# Protein levels across dorsal root ganglia, dorsal spinal cord, sciatic nerve and paw skin of wild-type mice (1 to 347 of 5908)

Four tissues traversed by lumbar sensory neurons were dissected from adult wild-type mice and analysed as whole tissue. The dorsal root ganglia contain the cell bodies, the dorsal spinal cord the central terminals, the sciatic nerve the axons, and the plantar paw skin the peripheral endings. Each tissue also contains its own glia, connective tissue and blood.

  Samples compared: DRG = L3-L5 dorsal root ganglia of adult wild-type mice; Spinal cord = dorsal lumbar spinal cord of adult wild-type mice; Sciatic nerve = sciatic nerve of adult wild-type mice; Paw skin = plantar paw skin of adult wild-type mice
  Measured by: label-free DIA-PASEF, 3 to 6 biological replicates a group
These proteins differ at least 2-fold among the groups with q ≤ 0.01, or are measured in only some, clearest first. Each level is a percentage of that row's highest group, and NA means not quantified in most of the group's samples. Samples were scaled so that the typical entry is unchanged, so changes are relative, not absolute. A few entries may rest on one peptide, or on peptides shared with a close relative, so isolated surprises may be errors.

| Symbol | Name | DRG | Spinal cord | Sciatic nerve | Paw skin |
| --- | --- | --- | --- | --- | --- |
| Lum | Lumican | 27 | <1 | 100 | 83 |
| Cldn11 | Claudin-11 | <1 | 100 | <1 | <1 |
| Anxa1 | Annexin A1 | 4 | <1 | 38 | 100 |
| Cog4 | Conserved oligomeric Golgi complex subunit 4 | 100 | 1 | 1 | 51 |
| Fabp7 | Fatty acid-binding protein, brain | 100 | 10 | <1 | NA |
| Dpt | Dermatopontin | 13 | <1 | 99 | 100 |
| Llgl1 | Lethal(2) giant larvae protein homolog 1 | 1 | 100 | 2 | 1 |
| Dcn | Decorin | 21 | <1 | 100 | 48 |
| Pmp2 | Myelin P2 protein | 15 | <1 | 100 | <1 |
| Cend1 | Cell cycle exit and neuronal differentiation protein 1 | 49 | 100 | 8 | <1 |
| Rtn1 | Reticulon-1 | 34 | 100 | 19 | <1 |
| Itgb4 | Integrin beta-4 | 37 | 1 | 100 | 27 |
| Fabp4 | Fatty acid-binding protein, adipocyte | 3 | <1 | 100 | 51 |
| Snca/Sncb | Alpha-synuclein | 4 | 100 | 13 | <1 |
| Bcas1 | Breast carcinoma-amplified sequence 1 homolog | 29 | 53 | 100 | <1 |
| Ptprz1 | Receptor-type tyrosine-protein phosphatase zeta | 3 | 100 | 1 | 2 |
| Syp | Synaptophysin | 7 | 100 | 4 | 1 |
| Gcc2 | GRIP and coiled-coil domain-containing protein 2 | 31 | 100 | 2 | 17 |
| Slc6a11 | Sodium- and chloride-dependent GABA transporter 3 | 2 | 100 | <1 | <1 |
| Add2 | Beta-adducin | 31 | 100 | 49 | 1 |
| Cavin3 | Caveolae-associated protein 3 | 25 | 1 | 100 | 49 |
| Atp1b2 | Sodium/potassium-transporting ATPase subunit beta-2 | 10 | 100 | 4 | 1 |
| Col6a2 | Collagen alpha-2(VI) chain | 27 | 2 | 100 | 49 |
| Ogn | Mimecan | 30 | 1 | 100 | 36 |
| Slc6a1 | Sodium- and chloride-dependent GABA transporter 1 | 3 | 100 | 2 | <1 |
| Nefh | Neurofilament heavy polypeptide | 45 | 47 | 100 | <1 |
| H2ac21 | Histone H2A type 2-B | 69 | 1 | 100 | NA |
| Ehd2 | EH domain-containing protein 2 | 22 | 2 | 100 | 45 |
| Pacsin1 | Protein kinase C and casein kinase substrate in neurons protein 1 | 25 | 100 | 33 | 1 |
| Epdr1 | Mammalian ependymin-related protein 1 | 100 | 17 | 27 | 1 |
| Asb6 | Ankyrin repeat and SOCS box protein 6 | 8 | 1 | 100 | 2 |
| Vat1l | Synaptic vesicle membrane protein VAT-1 homolog-like | 29 | 25 | 100 | 1 |
| Nudt13 | NAD(P)H pyrophosphatase NUDT13, mitochondrial | 53 | 100 | <1 | NA |
| Gap43 | Neuromodulin | 4 | 100 | 9 | 2 |
| F13a1 | Coagulation factor XIII A chain | 10 | 1 | 61 | 100 |
| Aldoc | Fructose-bisphosphate aldolase C | 13 | 100 | 6 | 2 |
| Stx1b | Syntaxin-1B | 6 | 100 | 10 | 1 |
| Atp2a3 | Sarcoplasmic/endoplasmic reticulum calcium ATPase 3 | 3 | 1 | 100 | 41 |
| Mapt | Microtubule-associated protein tau | 28 | 100 | 39 | 2 |
| Gnao1 | Guanine nucleotide-binding protein G(o) subunit alpha | 17 | 100 | 52 | 2 |
| Ap3b1/Ap3b2 | AP-3 complex subunit beta-1 | 4 | 100 | 3 | 2 |
| Syngr3 | Synaptogyrin-3 | 9 | 100 | 3 | <1 |
| Ddx47 | Probable ATP-dependent RNA helicase DDX47 | 84 | 3 | 2 | 100 |
| Calb2 | Calretinin | 9 | 100 | 53 | <1 |
| Tspan2 | Tetraspanin-2 | <1 | 100 | <1 | NA |
| Ina/Nefl/Nefm | Alpha-internexin | 44 | 41 | 100 | 1 |
| Snap91 | Clathrin coat assembly protein AP180 | 13 | 100 | 19 | 2 |
| Vars2 | Valine--tRNA ligase, mitochondrial | 11 | 100 | 2 | 3 |
| Col15a1 | Collagen alpha-1(XV) chain | 28 | 2 | 100 | 6 |
| Aars2 | Alanine--tRNA ligase, mitochondrial | 14 | 100 | 2 | 9 |
| Bcan | Brevican core protein | 4 | 100 | 1 | 2 |
| H2bc21 | Histone H2B type 2-E | 100 | 99 | NA | <1 |
| Cfh | Complement factor H | 27 | 2 | 100 | 12 |
| C5 | Complement C5 | 3 | <1 | 100 | 10 |
| Prelp | Prolargin | 27 | 2 | 100 | 33 |
| Sgcd | Delta-sarcoglycan | 59 | 3 | 100 | 15 |
| Nfasc | Neurofascin | 11 | 100 | 28 | 2 |
| Mog | Myelin-oligodendrocyte glycoprotein | 1 | 100 | <1 | <1 |
| Lama4 | Laminin subunit alpha-4 | 40 | 2 | 100 | 11 |
| Ppm1e | Protein phosphatase 1E | 33 | 100 | 72 | 2 |
| Map1b | Microtubule-associated protein 1B | 50 | 51 | 100 | 2 |
| Abat | 4-aminobutyrate aminotransferase, mitochondrial | 10 | 100 | 16 | 2 |
| Fmo2 | Dimethylaniline monooxygenase [N-oxide-forming] 2 | 56 | 2 | 100 | 54 |
| Sumo2 | Small ubiquitin-related modifier 2 | 5 | 2 | 100 | 6 |
| Nefm | Neurofilament medium polypeptide | 44 | 53 | 100 | 2 |
| Iqcb1 | IQ calmodulin-binding motif-containing protein 1 | 15 | 100 | 4 | 2 |
| Ncam1 | Neural cell adhesion molecule 1 | 29 | 100 | 26 | 3 |
| Drp2 | Dystrophin-related protein 2 | 34 | 8 | 100 | 1 |
| Bcat1 | Branched-chain-amino-acid aminotransferase, cytosolic | 27 | 100 | 56 | 2 |
| Lgals3 | Galectin-3 | 3 | 1 | 10 | 100 |
| Pycard | Apoptosis-associated speck-like protein containing a CARD | 2 | 3 | 5 | 100 |
| Ptbp2 | Polypyrimidine tract-binding protein 2 | 100 | 62 | 29 | 2 |
| Copg1/Copg2 | Coatomer subunit gamma-1 | 16 | 100 | 1 | 13 |
| Psmd7 | 26S proteasome non-ATPase regulatory subunit 7 | 6 | 3 | 4 | 100 |
| Aldh1a1/Aldh1a7 | Aldehyde dehydrogenase 1A1 | 10 | 28 | 100 | 2 |
| Ybx3 | Y-box-binding protein 3 | 5 | 1 | 7 | 100 |
| Orm1 | Alpha-1-acid glycoprotein 1 | 5 | <1 | 100 | 24 |
| Dnajc17 | DnaJ homolog subfamily C member 17 | 100 | 2 | 6 | 7 |
| Mrps27 | Small ribosomal subunit protein mS27 | 7 | 100 | 2 | 6 |
| Nsun2 | RNA cytosine C(5)-methyltransferase NSUN2 | 7 | 4 | 2 | 100 |
| Omg | Oligodendrocyte-myelin glycoprotein | 2 | 100 | <1 | NA |
| Map1a | Microtubule-associated protein 1A | 51 | 100 | 63 | 3 |
| Ap3b2 | AP-3 complex subunit beta-2 | 100 | 83 | 29 | 2 |
| Cdh1 | Cadherin-1 | 24 | 2 | 61 | 100 |
| Sgcb | Beta-sarcoglycan | 46 | 1 | 100 | 16 |
| Ddah1 | N(G),N(G)-dimethylarginine dimethylaminohydrolase 1 | 27 | 29 | 100 | 2 |
| Rab3d | Ras-related protein Rab-3D | 2 | 100 | 14 | 34 |
| Syn2 | Synapsin-2 | 6 | 100 | 6 | 1 |
| Fbln5 | Fibulin-5 | 69 | 2 | 89 | 100 |
| Kirrel1 | Kin of IRRE-like protein 1 | 65 | 3 | 100 | 8 |
| Plcl1 | Inactive phospholipase C-like protein 1 | 12 | 100 | 11 | 4 |
| Vwa1 | von Willebrand factor A domain-containing protein 1 | 49 | 4 | 100 | 3 |
| Ptpn6 | Tyrosine-protein phosphatase non-receptor type 6 | 12 | 4 | 36 | 100 |
| Sfxn5 | Sideroflexin-5 | 8 | 100 | 5 | 3 |
| Sbspon | Somatomedin-B and thrombospondin type-1 domain-containing protein | 42 | 2 | 100 | 2 |
| Cc2d2a | Coiled-coil and C2 domain-containing protein 2A | <1 | 100 | NA | NA |
| Map6 | Microtubule-associated protein 6 | 20 | 99 | 100 | 3 |
| Myo1c | Unconventional myosin-Ic | 26 | 3 | 100 | 42 |
| Dpysl5 | Dihydropyrimidinase-related protein 5 | 44 | 66 | 100 | 3 |
| Gfap | Glial fibrillary acidic protein | 3 | 100 | 1 | 2 |
| Slc1a2 | Excitatory amino acid transporter 2 | 3 | 100 | 2 | 1 |
| Lamb1 | Laminin subunit beta-1 | 34 | 2 | 100 | 17 |
| Hmgcs2 | Hydroxymethylglutaryl-CoA synthase, mitochondrial | 100 | 2 | 55 | 21 |
| Usp47 | Ubiquitin carboxyl-terminal hydrolase 47 | 6 | 10 | 4 | 100 |
| Ikbip | Inhibitor of nuclear factor kappa-B kinase-interacting protein | 32 | 2 | 100 | 38 |
| Gja1 | Gap junction alpha-1 protein | 5 | 100 | 2 | 20 |
| Timm44 | Mitochondrial import inner membrane translocase subunit TIM44 | 5 | 100 | 4 | 4 |
| Hepacam | Hepatic and glial cell adhesion molecule | 11 | 100 | 16 | 2 |
| Ehbp1 | EH domain-binding protein 1 | 11 | 9 | 100 | 3 |
| Aoc3 | Amine oxidase [copper-containing] 3 | 21 | 2 | 100 | 65 |
| Mag | Myelin-associated glycoprotein | 25 | 100 | 50 | 2 |
| Iqgap1 | Ras GTPase-activating-like protein IQGAP1 | 30 | 4 | 35 | 100 |
| Sgce | Epsilon-sarcoglycan | 33 | 3 | 100 | 7 |
| Snap25 | Synaptosomal-associated protein 25 | 7 | 100 | 18 | 3 |
| Gdap1l1 | Ganglioside-induced differentiation-associated protein 1-like 1 | 25 | 100 | 37 | 2 |
| Col28a1 | Collagen alpha-1(XXVIII) chain | 100 | 1 | 32 | 12 |
| Cntnap1 | Contactin-associated protein 1 | 24 | 100 | 65 | 3 |
| Cadm4 | Cell adhesion molecule 4 | 28 | 23 | 100 | 1 |
| Itga6 | Integrin alpha-6 | 28 | 4 | 100 | 27 |
| Slc6a9 | Sodium- and chloride-dependent glycine transporter 1 | 1 | 100 | NA | 1 |
| Serpinb1b | Leukocyte elastase inhibitor B | 4 | 100 | 6 | 1 |
| Slc4a4 | Electrogenic sodium bicarbonate cotransporter 1 | 25 | 100 | 4 | 4 |
| Anpep | Aminopeptidase N | 14 | 4 | 74 | 100 |
| Jam3 | Junctional adhesion molecule C | 36 | 37 | 100 | 2 |
| Phka2 | Phosphorylase b kinase regulatory subunit alpha, liver isoform | 38 | 100 | 3 | 6 |
| Prx | Periaxin | 27 | 3 | 100 | 2 |
| Cpne6 | Copine-6 | 95 | 55 | 100 | 3 |
| Serpinc1 | Antithrombin-III | 47 | 3 | 100 | 48 |
| Slc25a22 | Mitochondrial glutamate carrier 1 | 34 | 100 | 28 | 3 |
| Avil | Advillin | 100 | 25 | 65 | 4 |
| Echdc2 | Enoyl-CoA hydratase domain-containing protein 2, mitochondrial | 36 | 100 | 2 | 2 |
| Tln2 | Talin-2 | 12 | 100 | 13 | 4 |
| Slc32a1 | Vesicular inhibitory amino acid transporter | <1 | 100 | NA | NA |
| Nefl | Neurofilament light polypeptide | 49 | 60 | 100 | 3 |
| Hook2 | Protein Hook homolog 2 | 18 | 2 | 38 | 100 |
| Adam22 | Disintegrin and metalloproteinase domain-containing protein 22 | 10 | 100 | 13 | 3 |
| Kcnab2 | Voltage-gated potassium channel subunit beta-2 | 41 | 100 | 24 | 3 |
| Cbr2 | Carbonyl reductase [NADPH] 2 | 16 | 3 | 75 | 100 |
| Dpysl4 | Dihydropyrimidinase-related protein 4 | 58 | 100 | 48 | 3 |
| Eml1 | Echinoderm microtubule-associated protein-like 1 | 18 | 100 | 11 | 5 |
| Cadps | Calcium-dependent secretion activator 1 | 33 | 100 | 30 | 5 |
| Lamc1 | Laminin subunit gamma-1 | 32 | 4 | 100 | 7 |
| Sncb/Sncg | Beta-synuclein | 53 | 100 | 76 | 3 |
| Nes | Nestin | 21 | 3 | 100 | 3 |
| Asap1 | Arf-GAP with SH3 domain, ANK repeat and PH domain-containing protein 1 | 32 | 20 | 100 | 5 |
| Mrps30 | Large ribosomal subunit protein mL65 | 11 | 100 | 4 | 7 |
| Mob4 | MOB-like protein phocein | 5 | 100 | 4 | 10 |
| Sh3gl2 | Endophilin-A1 | 14 | 100 | 28 | 3 |
| Gpm6b | Neuronal membrane glycoprotein M6-b | 21 | 100 | 10 | 2 |
| Myoc | Myocilin | 3 | 3 | 16 | 100 |
| Tmtc3 | Protein O-mannosyl-transferase TMTC3 | 67 | 4 | 100 | 33 |
| Trim32 | E3 ubiquitin-protein ligase TRIM32 | 9 | 28 | 100 | 5 |
| Kmt2a | Histone-lysine N-methyltransferase 2A | 6 | 100 | NA | 1 |
| Napb | Beta-soluble NSF attachment protein | 22 | 100 | 22 | 3 |
| Trim25 | E3 ubiquitin/ISG15 ligase TRIM25 | 26 | 5 | 17 | 100 |
| Mkrn2 | E3 ubiquitin-protein ligase makorin-2 | 7 | 100 | 5 | 5 |
| Kcnj10 | ATP-sensitive inward rectifier potassium channel 10 | 15 | 100 | 6 | 4 |
| Aldh5a1 | Succinate-semialdehyde dehydrogenase, mitochondrial | 9 | 100 | 10 | 5 |
| Auh | Methylglutaconyl-CoA hydratase, mitochondrial | 52 | 100 | 34 | 5 |
| Lama2 | Laminin subunit alpha-2 | 39 | 4 | 100 | 4 |
| Mfn1 | Mitofusin-1 | 34 | 100 | 4 | 25 |
| Atp2b2 | Plasma membrane calcium-transporting ATPase 2 | 10 | 100 | 15 | 4 |
| Ermn | Ermin | 2 | 100 | <1 | NA |
| Hmgb2 | High mobility group protein B2 | 12 | 2 | 9 | 100 |
| Limch1 | LIM and calponin homology domains-containing protein 1 | 36 | 100 | 94 | 5 |
| Hapln1 | Hyaluronan and proteoglycan link protein 1 | 5 | 100 | 2 | 3 |
| Nup85 | Nuclear pore complex protein Nup85 | 100 | 4 | 9 | 5 |
| Cacna1a | Voltage-dependent P/Q-type calcium channel subunit alpha-1A | 1 | 100 | NA | NA |
| Kng1 | Kininogen-1 | 19 | 2 | 100 | 37 |
| Cntf | Ciliary neurotrophic factor | 10 | 4 | 100 | NA |
| Bgn | Biglycan | 23 | 3 | 88 | 100 |
| Pgap1 | GPI inositol-deacylase | 18 | 100 | 4 | 15 |
| Rai14 | Ankycorbin | 29 | 3 | 100 | 34 |
| Sart3 | Spliceosome associated factor 3, U4/U6 recycling protein | 12 | 7 | 5 | 100 |
| Cavin1 | Caveolae-associated protein 1 | 34 | 4 | 100 | 46 |
| Syt1/Syt2 | Synaptotagmin-1 | 6 | 100 | 4 | 3 |
| Map2 | Microtubule-associated protein 2 | 24 | 100 | 5 | 19 |
| Myef2 | Myelin expression factor 2 | 100 | 27 | 11 | 3 |
| Snap47 | Synaptosomal-associated protein 47 | 34 | 100 | 22 | 3 |
| Slc6a6 | Sodium- and chloride-dependent taurine transporter | 1 | 100 | NA | 2 |
| Lsamp | Limbic system-associated membrane protein | 29 | 100 | 4 | 4 |
| Them6 | Protein THEM6 | 100 | 63 | 17 | 4 |
| Acsbg1 | Long-chain-fatty-acid--CoA ligase ACSBG1 | 49 | 100 | 4 | 34 |
| Galc | Galactocerebrosidase | 100 | 51 | 25 | 3 |
| Hrg | Histidine-rich glycoprotein | 23 | 3 | 100 | 37 |
| Prpsap2 | Phosphoribosyl pyrophosphate synthase-associated protein 2 | 20 | 100 | 26 | 6 |
| Ncdn | Neurochondrin | 33 | 100 | 33 | 4 |
| Ugt1a6 | UDP-glucuronosyltransferase 1A6 | 41 | 3 | 100 | 25 |
| Nipsnap1 | Protein NipSnap homolog 1 | 68 | 100 | 32 | 3 |
| Scrn1 | Secernin-1 | 67 | 77 | 100 | 5 |
| Jup | Junction plakoglobin | 2 | 2 | 4 | 100 |
| Ptprn2 | Receptor-type tyrosine-protein phosphatase N2 | 9 | 100 | 2 | 2 |
| Cntn1 | Contactin-1 | 9 | 100 | 19 | 4 |
| Uggt1 | UDP-glucose:glycoprotein glucosyltransferase 1 | 93 | 8 | 100 | 14 |
| Mme | Neprilysin | 22 | 6 | 100 | 4 |
| Syt2 | Synaptotagmin-2 | 6 | 100 | 3 | 3 |
| Rab3c | Ras-related protein Rab-3C | 5 | 100 | 4 | 3 |
| Rhob | Rho-related GTP-binding protein RhoB | 13 | 100 | 32 | 3 |
| Pacs1 | Phosphofurin acidic cluster sorting protein 1 | 100 | 67 | 25 | 5 |
| Fbxo2 | F-box only protein 2 | 99 | 99 | 100 | 4 |
| Pak3 | Serine/threonine-protein kinase PAK 3 | 14 | 100 | 34 | 4 |
| Vsnl1 | Visinin-like protein 1 | 19 | 100 | 33 | 4 |
| Atp6ap1 | V-type proton ATPase subunit S1 | 23 | 100 | 5 | 27 |
| Cfap410 | Cilia- and flagella-associated protein 410 | 30 | 8 | 100 | 5 |
| Cadm3 | Cell adhesion molecule 3 | 21 | 48 | 100 | 3 |
| Fbn1 | Fibrillin-1 | 46 | 3 | 100 | 59 |
| Slc12a5 | Solute carrier family 12 member 5 | 4 | 100 | 2 | 2 |
| Nebl |  | 17 | 100 | 23 | 6 |
| Hcls1 | Hematopoietic lineage cell-specific protein | 15 | 4 | 19 | 100 |
| Rbm5 | RNA-binding protein 5 | 4 | 4 | 3 | 100 |
| Tgfbi | Transforming growth factor-beta-induced protein ig-h3 | 83 | 5 | 100 | 97 |
| Syngr1 | Synaptogyrin-1 | 13 | 100 | 4 | NA |
| Rabep1 | Rab GTPase-binding effector protein 1 | 29 | 100 | 26 | 5 |
| Myo18a | Unconventional myosin-XVIIIa | 8 | 8 | 6 | 100 |
| Ca14 | Carbonic anhydrase 14 | 5 | 100 | 6 | NA |
| Cryzl2 | Quinone oxidoreductase-like protein 2 | 18 | 100 | 35 | 4 |
| Serpinh1 | Serpin H1 | 46 | 7 | 100 | 91 |
| Pcdhga4 | Protocadherin gamma-A4 | 4 | 100 | 3 | 3 |
| Col14a1 | Collagen alpha-1(XIV) chain | 56 | 3 | 100 | 30 |
| Cast | Calpastatin | 19 | 5 | 39 | 100 |
| Prkca | Protein kinase C alpha type | 61 | 40 | 100 | 5 |
| Acot7 | Cytosolic acyl coenzyme A thioester hydrolase | 95 | 93 | 100 | 4 |
| Slc1a3 | Excitatory amino acid transporter 1 | 13 | 100 | 4 | 4 |
| Asrgl1 | Isoaspartyl peptidase/L-asparaginase | 36 | 100 | 79 | 6 |
| Shtn1 | Shootin-1 | 5 | 13 | 22 | 100 |
| Uchl1 | Ubiquitin carboxyl-terminal hydrolase isozyme L1 | 48 | 68 | 100 | 4 |
| Col1a1 | Collagen alpha-1(I) chain | 23 | 2 | 47 | 100 |
| Col18a1 | Collagen alpha-1(XVIII) chain | 56 | 6 | 100 | 44 |
| Lamb2 | Laminin subunit beta-2 | 38 | 6 | 100 | 10 |
| Col6a5 | Collagen alpha-5(VI) chain | 35 | NA | 100 | 2 |
| Clip2 | CAP-Gly domain-containing linker protein 2 | 43 | 100 | 44 | 6 |
| G3bp2 | Ras GTPase-activating protein-binding protein 2 | 100 | 31 | 7 | 16 |
| Anln | Anillin | 5 | 100 | 2 | 6 |
| Emilin3 | EMILIN-3 | 1 | NA | 100 | NA |
| Septin3 | Neuronal-specific septin-3 | 18 | 100 | 22 | 4 |
| Sirt2 | NAD-dependent protein deacetylase sirtuin-2 | 10 | 100 | 20 | 5 |
| Numa1 | Nuclear mitotic apparatus protein 1 | 18 | 7 | 33 | 100 |
| Cav1 | Caveolin-1 | 44 | 5 | 100 | 37 |
| Kcnc3 | Voltage-gated potassium channel KCNC3 | 5 | 100 | 4 | NA |
| Tagln | Transgelin | 12 | 5 | 100 | 38 |
| Itpr3 | Inositol 1,4,5-trisphosphate-gated calcium channel ITPR3 | 71 | 4 | 100 | 55 |
| Nid1 | Nidogen-1 | 44 | 5 | 100 | 6 |
| Atl1 | Atlastin-1 | 100 | 96 | 39 | 6 |
| Plekhg5 | Pleckstrin homology domain-containing family G member 5 | 8 | 4 | 9 | 100 |
| Lgals7 | Galectin-7 | NA | NA | <1 | 100 |
| S100a11 | Protein S100-A11 | 32 | 4 | 75 | 100 |
| Anxa8 | Annexin A8 | NA | NA | <1 | 100 |
| Postn | Periostin | 23 | 1 | 100 | 100 |
| Nid2 | Nidogen-2 | 39 | 5 | 100 | 17 |
| Pfn2 | Profilin-2 | 36 | 100 | 61 | 5 |
| Stxbp6 | Syntaxin-binding protein 6 | 44 | 16 | 100 | 4 |
| Pdxp | Chronophin | 68 | 100 | 12 | 4 |
| Epb41l3 | Band 4.1-like protein 3 | 42 | 88 | 100 | 5 |
| Cda | Cytidine deaminase | 39 | 41 | 100 | 3 |
| Rab35 | Ras-related protein Rab-35 | 9 | 100 | 9 | 5 |
| Cog2 | Conserved oligomeric Golgi complex subunit 2 | 100 | 7 | 7 | 15 |
| Art3 | Ecto-ADP-ribosyltransferase 3 | 71 | 5 | 100 | 8 |
| C4b | Complement C4-B | 22 | 5 | 100 | 56 |
| Stard4 | StAR-related lipid transfer protein 4 | 4 | 4 | 3 | 100 |
| Phf24 | PHD finger protein 24 | 83 | 100 | 69 | 6 |
| Rcn3 | Reticulocalbin-3 | 37 | 4 | 100 | 74 |
| Fam171a2 | Protein FAM171A2 | 3 | 100 | 10 | NA |
| Nsf | Vesicle-fusing ATPase | 26 | 100 | 36 | 7 |
| Plg | Plasminogen | 38 | 5 | 100 | 51 |
| Cavin2 | Caveolae-associated protein 2 | 45 | 6 | 100 | 38 |
| Serpina1d | Alpha-1-antitrypsin 1-4 | 18 | 3 | 100 | 37 |
| Dock2 | Dedicator of cytokinesis protein 2 | 4 | 100 | 9 | 52 |
| Nnt | NAD(P) transhydrogenase, mitochondrial | 56 | 100 | NA | 2 |
| Itga7 | Integrin alpha-7 | 60 | 6 | 100 | 14 |
| Serping1 | Plasma protease C1 inhibitor | 14 | 2 | 100 | 22 |
| Pde1b | Dual specificity calcium/calmodulin-dependent 3',5'-cyclic nucleotide phosphodiesterase 1B | 3 | 100 | 4 | NA |
| Cp | Ceruloplasmin | 41 | 6 | 100 | 30 |
| Dpp6 | A-type potassium channel modulatory protein DPP6 | 22 | 100 | 11 | 5 |
| Ctnnal1 | Alpha-catulin | 100 | 6 | 84 | 10 |
| Galk2 | N-acetylgalactosamine kinase | 33 | 6 | 100 | 15 |
| Nucb2 | Nucleobindin-2 | 34 | 6 | 63 | 100 |
| Rsl1d1 | Ribosomal L1 domain-containing protein 1 | 13 | 33 | 5 | 100 |
| Nptn | Neuroplastin | 15 | 100 | 16 | 6 |
| Niban2 | Protein Niban 2 | 55 | 8 | 100 | 75 |
| Col6a1 | Collagen alpha-1(VI) chain | 39 | 5 | 100 | 58 |
| Slc2a3 | Solute carrier family 2, facilitated glucose transporter member 3 | 7 | 100 | 15 | 5 |
| Cacna2d2 | Voltage-dependent calcium channel subunit alpha-2/delta-2 | 4 | 100 | 8 | NA |
| Tle3 | Transducin-like enhancer protein 3 | 6 | 8 | 100 | 66 |
| Tab1 | TGF-beta-activated kinase 1 and MAP3K7-binding protein 1 | 7 | 9 | 11 | 100 |
| Aspa | Aspartoacylase | 58 | 62 | 100 | 5 |
| Clec3b | Tetranectin | 14 | 4 | 100 | 83 |
| Rab3a | Ras-related protein Rab-3A | 18 | 100 | 29 | 4 |
| Serpinf2 | Alpha-2-antiplasmin | 24 | 4 | 100 | 36 |
| Ide | Insulin-degrading enzyme | 6 | 7 | 7 | 100 |
| Pnkp | Bifunctional polynucleotide phosphatase/kinase | 35 | 7 | 19 | 100 |
| Rap1gds1 | Rap1 GTPase-GDP dissociation stimulator 1 | 34 | 47 | 100 | 7 |
| Them5 | Acyl-coenzyme A thioesterase THEM5 | 2 | NA | 3 | 100 |
| Copg2 | Coatomer subunit gamma-2 | 20 | 8 | 8 | 100 |
| Col1a2 | Collagen alpha-2(I) chain | 34 | 2 | 74 | 100 |
| Nufip2 | FMR1-interacting protein NUFIP2 | 26 | 9 | 6 | 100 |
| Pafah1b2 | Platelet-activating factor acetylhydrolase IB subunit alpha2 | 36 | 100 | 55 | 6 |
| Gfm2 | Ribosome-releasing factor 2, mitochondrial | 10 | 8 | 5 | 100 |
| Calm4 | Calmodulin-4 | NA | NA | <1 | 100 |
| Trap1 | Heat shock protein 75 kDa, mitochondrial | 7 | 14 | 100 | 94 |
| Baz1b | Tyrosine-protein kinase BAZ1B | 75 | 7 | 8 | 100 |
| Isg20l2 | Interferon-stimulated 20 kDa exonuclease-like 2 | 2 | NA | 3 | 100 |
| Sbf2 | Myotubularin-related protein 13 | 32 | 15 | 100 | 8 |
| Parg | Poly(ADP-ribose) glycohydrolase | 10 | 4 | 100 | 13 |
| Tax1bp3 | Tax1-binding protein 3 | 37 | 7 | 100 | 28 |
| Dmxl2 | DmX-like protein 2 | 64 | 100 | 37 | 8 |
| Fmo1 | Flavin-containing monooxygenase 1 | 69 | 6 | 100 | 16 |
| Qsox1 | Sulfhydryl oxidase 1 | 23 | 3 | 56 | 100 |
| Rasgrf2 | Ras-specific guanine nucleotide-releasing factor 2 | 6 | 100 | 5 | NA |
| Gulp1 | PTB domain-containing engulfment adapter protein 1 | 11 | 3 | 100 | NA |
| S100a6 | Protein S100-A6 | 47 | 5 | 100 | 19 |
| Plp2 | Proteolipid protein 2 | 15 | 3 | 6 | 100 |
| Polr2a | DNA-directed RNA polymerase II subunit RPB1 | 14 | 8 | 36 | 100 |
| Gpm6a | Neuronal membrane glycoprotein M6-a | 8 | 100 | 17 | 6 |
| Cobll1 | Cordon-bleu protein-like 1 | 21 | 8 | 100 | 35 |
| Cd109 | CD109 antigen | 9 | 4 | 27 | 100 |
| Ntm | Neurotrimin | 7 | 100 | 4 | 4 |
| Fxr2 | RNA-binding protein FXR2 | 48 | 100 | 11 | 9 |
| Cd81 | CD81 antigen | 30 | 100 | 63 | 5 |
| Rida | 2-iminobutanoate/2-iminopropanoate deaminase | 13 | 100 | 37 | 5 |
| Tppp | Tubulin polymerization-promoting protein | 5 | 100 | 4 | 4 |
| Scin | Scinderin | 24 | 5 | 22 | 100 |
| Gbp4 | Guanylate-binding protein 4 | 81 | 5 | 100 | 8 |
| Ctps2 | CTP synthase 2 | 100 | 18 | 14 | 7 |
| Itgb1 | Integrin beta-1 | 43 | 9 | 100 | 23 |
| Cntnap2 | Contactin-associated protein-like 2 | 22 | 100 | 34 | 5 |
| Ctsa | Lysosomal protective protein | 14 | 6 | 8 | 100 |
| Camk2b/Camk2g | Calcium/calmodulin-dependent protein kinase type II subunit beta | 39 | 100 | 18 | 5 |
| Tnnt3 | Troponin T, fast skeletal muscle | <1 | <1 | 63 | 100 |
| Exoc7 | Exocyst complex component 7 | 42 | 100 | 38 | 8 |
| Pygb | Glycogen phosphorylase, brain form | 57 | 100 | 58 | 7 |
| Gltp | Glycolipid transfer protein | 5 | 100 | 30 | 18 |
| Plcb1 | 1-phosphatidylinositol 4,5-bisphosphate phosphodiesterase beta-1 | 37 | 100 | 75 | 7 |
| Bicd2 | Protein bicaudal D homolog 2 | 10 | 46 | 9 | 100 |
| Wwc2 | Protein WWC2 | 5 | 100 | 12 | NA |
| Cdh2 | Cadherin-2 | 81 | 100 | 57 | 6 |
| Necap1 | Adaptin ear-binding coat-associated protein 1 | 27 | 100 | 29 | 5 |
| Ubap2l | Ubiquitin-associated protein 2-like | 30 | 8 | 100 | 46 |
| Kif13a | Kinesin-like protein KIF13A | 17 | 5 | 45 | 100 |
| Ptgr1 | Prostaglandin reductase 1 | 42 | 8 | 69 | 100 |
| Abhd4 | (Lyso)-N-acylphosphatidylethanolamine lipase | 13 | 13 | 100 | 5 |
| Ldhb | L-lactate dehydrogenase B chain | 56 | 64 | 100 | 8 |
| Dag1 | Dystroglycan 1 | 54 | 7 | 100 | 10 |
| Arrb2 | Beta-arrestin-2 | 9 | 7 | 95 | 100 |
| Cfb | Complement factor B | 23 | 4 | 100 | 45 |
| Ahsg | Alpha-2-HS-glycoprotein | 19 | 3 | 100 | 28 |
| Rph3a | Rabphilin-3A | 12 | 100 | 7 | 6 |
| Vcan | Versican core protein | 4 | 100 | 43 | 21 |

Tissue-specific glia shape much of the pattern. The CNS myelin protein Cldn11 peaks in spinal cord, the satellite glial Fabp7 in ganglia, and the peripheral myelin Pmp2 in sciatic nerve. The GABA transporters Slc6a1 and Slc6a11, synaptophysin and alpha-synuclein peak in spinal cord, where synapses are dense, while dermatopontin, decorin and lumican are high in nerve and skin connective tissue.